**Plasma lipids of melanoma-bearing mice given an SCD inhibitor and diets high or low in oleic acid (positive mode)**

C57BL/6 mice carrying subcutaneous B16F10 melanoma were fed a high- or low-oleic-acid diet and given either vehicle or CAY10566 by oral gavage twice daily for two weeks, and their plasma lipids were then profiled. CAY10566 inhibits stearoyl-CoA desaturase (SCD), the enzyme that converts saturated fatty acyl-CoAs such as palmitate and stearate into the monounsaturated palmitoleate and oleate. Lowering dietary oleate was meant to stop the diet from replacing what SCD inhibition removes.

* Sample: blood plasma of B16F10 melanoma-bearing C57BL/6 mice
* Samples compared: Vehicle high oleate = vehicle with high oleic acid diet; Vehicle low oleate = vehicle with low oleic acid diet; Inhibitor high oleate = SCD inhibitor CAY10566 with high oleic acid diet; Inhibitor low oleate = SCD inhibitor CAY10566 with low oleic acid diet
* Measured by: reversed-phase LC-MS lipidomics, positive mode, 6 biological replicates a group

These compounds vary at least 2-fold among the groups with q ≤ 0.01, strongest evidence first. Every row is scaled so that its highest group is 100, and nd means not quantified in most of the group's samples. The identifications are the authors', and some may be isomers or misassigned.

LPC 12:0: Vehicle high oleate = <1, Vehicle low oleate = 100, Inhibitor high oleate = 1, Inhibitor low oleate = 44; TG 12:0_12:0_16:0: Vehicle high oleate = <1, Vehicle low oleate = 100, Inhibitor high oleate = <1, Inhibitor low oleate = 47; TG 12:0_12:0_18:1: Vehicle high oleate = <1, Vehicle low oleate = 100, Inhibitor high oleate = <1, Inhibitor low oleate = 52; SM 30:1;O2: Vehicle high oleate = 6, Vehicle low oleate = 100, Inhibitor high oleate = 3, Inhibitor low oleate = 74; PC 28:0: Vehicle high oleate = 7, Vehicle low oleate = 100, Inhibitor high oleate = 4, Inhibitor low oleate = 62; PC 41:6: Vehicle high oleate = 100, Vehicle low oleate = 62, Inhibitor high oleate = 7, Inhibitor low oleate = 4; TG 8:0_12:0_18:1: Vehicle high oleate = 3, Vehicle low oleate = 100, Inhibitor high oleate = 2, Inhibitor low oleate = 57; TG 14:0_14:0_16:0: Vehicle high oleate = 4, Vehicle low oleate = 100, Inhibitor high oleate = 4, Inhibitor low oleate = 62; TG 10:0_18:2_18:2: Vehicle high oleate = 9, Vehicle low oleate = 100, Inhibitor high oleate = 3, Inhibitor low oleate = 44; TG 12:0_16:0_18:3: Vehicle high oleate = 10, Vehicle low oleate = 100, Inhibitor high oleate = 2, Inhibitor low oleate = 57; TG 8:0_18:2_18:2: Vehicle high oleate = 3, Vehicle low oleate = 100, Inhibitor high oleate = 4, Inhibitor low oleate = 69; PC 30:1: Vehicle high oleate = 26, Vehicle low oleate = 100, Inhibitor high oleate = 5, Inhibitor low oleate = 17.
TG O-18:1_18:1_18:1: Vehicle high oleate = 100, Vehicle low oleate = 21, Inhibitor high oleate = 10, Inhibitor low oleate = 10; PC 42:7: Vehicle high oleate = 100, Vehicle low oleate = 49, Inhibitor high oleate = 16, Inhibitor low oleate = 10; LPC 16:1: Vehicle high oleate = 100, Vehicle low oleate = 99, Inhibitor high oleate = 27, Inhibitor low oleate = 12; PC 39:7: Vehicle high oleate = 100, Vehicle low oleate = 53, Inhibitor high oleate = 10, Inhibitor low oleate = 8; LPC 20:1: Vehicle high oleate = 100, Vehicle low oleate = 81, Inhibitor high oleate = 32, Inhibitor low oleate = 14; PC 39:4: Vehicle high oleate = 100, Vehicle low oleate = 82, Inhibitor high oleate = 4, Inhibitor low oleate = 20; PC 37:1: Vehicle high oleate = 100, Vehicle low oleate = 69, Inhibitor high oleate = 28, Inhibitor low oleate = 18; SM 36:1;O2: Vehicle high oleate = 16, Vehicle low oleate = 18, Inhibitor high oleate = 71, Inhibitor low oleate = 100; Cer 18:1;O2/18:0: Vehicle high oleate = 15, Vehicle low oleate = 11, Inhibitor high oleate = 100, Inhibitor low oleate = 61; PC 35:3: Vehicle high oleate = 100, Vehicle low oleate = 60, Inhibitor high oleate = 15, Inhibitor low oleate = 18; PC 32:1: Vehicle high oleate = 61, Vehicle low oleate = 100, Inhibitor high oleate = 21, Inhibitor low oleate = 21; LPC 19:0: Vehicle high oleate = 100, Vehicle low oleate = 88, Inhibitor high oleate = 24, Inhibitor low oleate = 22.
CAR 20:1: Vehicle high oleate = 100, Vehicle low oleate = 24, Inhibitor high oleate = 40, Inhibitor low oleate = 7; LPC 17:1: Vehicle high oleate = 100, Vehicle low oleate = 97, Inhibitor high oleate = 31, Inhibitor low oleate = 22; TG 10:0_10:0_12:0: Vehicle high oleate = 13, Vehicle low oleate = 100, Inhibitor high oleate = 14, Inhibitor low oleate = 49; LPE 18:1: Vehicle high oleate = 100, Vehicle low oleate = 55, Inhibitor high oleate = 46, Inhibitor low oleate = 25; LPC 15:1: Vehicle high oleate = 100, Vehicle low oleate = 58, Inhibitor high oleate = 44, Inhibitor low oleate = 22; PC 35:1: Vehicle high oleate = 100, Vehicle low oleate = 70, Inhibitor high oleate = 46, Inhibitor low oleate = 27; MG 22:6: Vehicle high oleate = 23, Vehicle low oleate = 20, Inhibitor high oleate = 100, Inhibitor low oleate = 56; PC 40:7: Vehicle high oleate = 100, Vehicle low oleate = 68, Inhibitor high oleate = 38, Inhibitor low oleate = 25; PE 36:1: Vehicle high oleate = 96, Vehicle low oleate = 100, Inhibitor high oleate = 44, Inhibitor low oleate = 29; PC 33:1: Vehicle high oleate = 100, Vehicle low oleate = 77, Inhibitor high oleate = 43, Inhibitor low oleate = 29; PC 18:2_14:0: Vehicle high oleate = 35, Vehicle low oleate = 100, Inhibitor high oleate = 24, Inhibitor low oleate = 64; HexCer 18:1;O2/18:0: Vehicle high oleate = 25, Vehicle low oleate = 21, Inhibitor high oleate = 100, Inhibitor low oleate = 78.
SM 42:2;O2: Vehicle high oleate = 95, Vehicle low oleate = 100, Inhibitor high oleate = 42, Inhibitor low oleate = 33; SM 43:2;O2: Vehicle high oleate = 79, Vehicle low oleate = 100, Inhibitor high oleate = 28, Inhibitor low oleate = 31; CAR 18:1: Vehicle high oleate = 100, Vehicle low oleate = 18, Inhibitor high oleate = 66, Inhibitor low oleate = 15; PE 18:0_18:1: Vehicle high oleate = 100, Vehicle low oleate = 40, Inhibitor high oleate = 35, Inhibitor low oleate = 27; LPC 24:1: Vehicle high oleate = 100, Vehicle low oleate = 74, Inhibitor high oleate = 49, Inhibitor low oleate = 23; SM 41:3;O2: Vehicle high oleate = 74, Vehicle low oleate = 100, Inhibitor high oleate = 20, Inhibitor low oleate = 24; LPC 18:4: Vehicle high oleate = 87, Vehicle low oleate = 100, Inhibitor high oleate = 29, Inhibitor low oleate = 16; TG 16:0_18:1_18:2: Vehicle high oleate = 100, Vehicle low oleate = 62, Inhibitor high oleate = 30, Inhibitor low oleate = 19; PC 38:1: Vehicle high oleate = 100, Vehicle low oleate = 84, Inhibitor high oleate = 57, Inhibitor low oleate = 33; TG 12:0_15:0_18:2: Vehicle high oleate = 20, Vehicle low oleate = 100, Inhibitor high oleate = 16, Inhibitor low oleate = 52; LPC 18:1: Vehicle high oleate = 100, Vehicle low oleate = 71, Inhibitor high oleate = 83, Inhibitor low oleate = 28; SM 38:1;O2: Vehicle high oleate = 31, Vehicle low oleate = 41, Inhibitor high oleate = 80, Inhibitor low oleate = 100.
LPC P-18:0: Vehicle high oleate = 100, Vehicle low oleate = 61, Inhibitor high oleate = 67, Inhibitor low oleate = 30; TG 14:0_16:0_18:0: Vehicle high oleate = 29, Vehicle low oleate = 100, Inhibitor high oleate = 54, Inhibitor low oleate = 56; PC 36:6: Vehicle high oleate = 66, Vehicle low oleate = 100, Inhibitor high oleate = 28, Inhibitor low oleate = 46; CAR 16:0: Vehicle high oleate = 40, Vehicle low oleate = 21, Inhibitor high oleate = 100, Inhibitor low oleate = 44; Cer 18:1;O2/24:1: Vehicle high oleate = 100, Vehicle low oleate = 97, Inhibitor high oleate = 61, Inhibitor low oleate = 27; LPC O-18:0: Vehicle high oleate = 36, Vehicle low oleate = 33, Inhibitor high oleate = 89, Inhibitor low oleate = 100; TG 18:1_18:1_18:2: Vehicle high oleate = 100, Vehicle low oleate = 31, Inhibitor high oleate = 19, Inhibitor low oleate = 21; PI 38:5: Vehicle high oleate = 100, Vehicle low oleate = 71, Inhibitor high oleate = 33, Inhibitor low oleate = 36; HexCer 18:1;O2/24:1: Vehicle high oleate = 100, Vehicle low oleate = 84, Inhibitor high oleate = 46, Inhibitor low oleate = 29; PC 37:2: Vehicle high oleate = 100, Vehicle low oleate = 90, Inhibitor high oleate = 32, Inhibitor low oleate = 44; PC 30:0: Vehicle high oleate = 46, Vehicle low oleate = 100, Inhibitor high oleate = 30, Inhibitor low oleate = 64; PC 39:6: Vehicle high oleate = 100, Vehicle low oleate = 55, Inhibitor high oleate = 40, Inhibitor low oleate = 33.
LPC 19:1: Vehicle high oleate = 100, Vehicle low oleate = 83, Inhibitor high oleate = 42, Inhibitor low oleate = 38; LPC 22:1: Vehicle high oleate = 100, Vehicle low oleate = 73, Inhibitor high oleate = 56, Inhibitor low oleate = 38; LPC 14:0: Vehicle high oleate = 34, Vehicle low oleate = 100, Inhibitor high oleate = 32, Inhibitor low oleate = 63; SM 41:2;O2: Vehicle high oleate = 77, Vehicle low oleate = 100, Inhibitor high oleate = 49, Inhibitor low oleate = 39; PC O-40:4: Vehicle high oleate = 38, Vehicle low oleate = 46, Inhibitor high oleate = 100, Inhibitor low oleate = 91; SM 36:2;O2: Vehicle high oleate = 34, Vehicle low oleate = 31, Inhibitor high oleate = 73, Inhibitor low oleate = 100; PC 33:3: Vehicle high oleate = 100, Vehicle low oleate = 60, Inhibitor high oleate = 36, Inhibitor low oleate = 49; PC O-34:1: Vehicle high oleate = 92, Vehicle low oleate = 75, Inhibitor high oleate = 100, Inhibitor low oleate = 39; TG 18:1_18:2_22:6: Vehicle high oleate = 100, Vehicle low oleate = 43, Inhibitor high oleate = 34, Inhibitor low oleate = 40; PC O-34:0: Vehicle high oleate = 39, Vehicle low oleate = 51, Inhibitor high oleate = 100, Inhibitor low oleate = 99; SM 43:1;O2: Vehicle high oleate = 55, Vehicle low oleate = 100, Inhibitor high oleate = 33, Inhibitor low oleate = 44; LPC 15:0: Vehicle high oleate = 100, Vehicle low oleate = 82, Inhibitor high oleate = 47, Inhibitor low oleate = 42.
PC O-40:7: Vehicle high oleate = 100, Vehicle low oleate = 39, Inhibitor high oleate = 61, Inhibitor low oleate = 34; DG 18:0_18:0: Vehicle high oleate = 44, Vehicle low oleate = 53, Inhibitor high oleate = 84, Inhibitor low oleate = 100; PC O-36:4: Vehicle high oleate = 38, Vehicle low oleate = 38, Inhibitor high oleate = 63, Inhibitor low oleate = 100; PC 35:2: Vehicle high oleate = 100, Vehicle low oleate = 69, Inhibitor high oleate = 42, Inhibitor low oleate = 57; LPC 17:0: Vehicle high oleate = 100, Vehicle low oleate = 72, Inhibitor high oleate = 51, Inhibitor low oleate = 46; PC 37:3: Vehicle high oleate = 75, Vehicle low oleate = 100, Inhibitor high oleate = 42, Inhibitor low oleate = 44; PC O-34:2: Vehicle high oleate = 44, Vehicle low oleate = 57, Inhibitor high oleate = 81, Inhibitor low oleate = 100; PC O-34:3: Vehicle high oleate = 50, Vehicle low oleate = 62, Inhibitor high oleate = 78, Inhibitor low oleate = 100.

Triglycerides carrying medium-chain (8:0, 10:0, 12:0) or myristoyl (14:0) fatty acids are highest on the low-oleate diet, lower with the inhibitor on that diet, and much lower on the high-oleate diet, which points to the fat composition of the diets themselves. Lipids carrying monounsaturated chains, such as LPC 16:1, LPC 20:1 and LPE 18:1, are lowest in inhibitor-treated mice, most so on the low-oleate diet. Tumour burden differed between treatments, so some plasma differences may reflect tumour size as well as the drug and diet.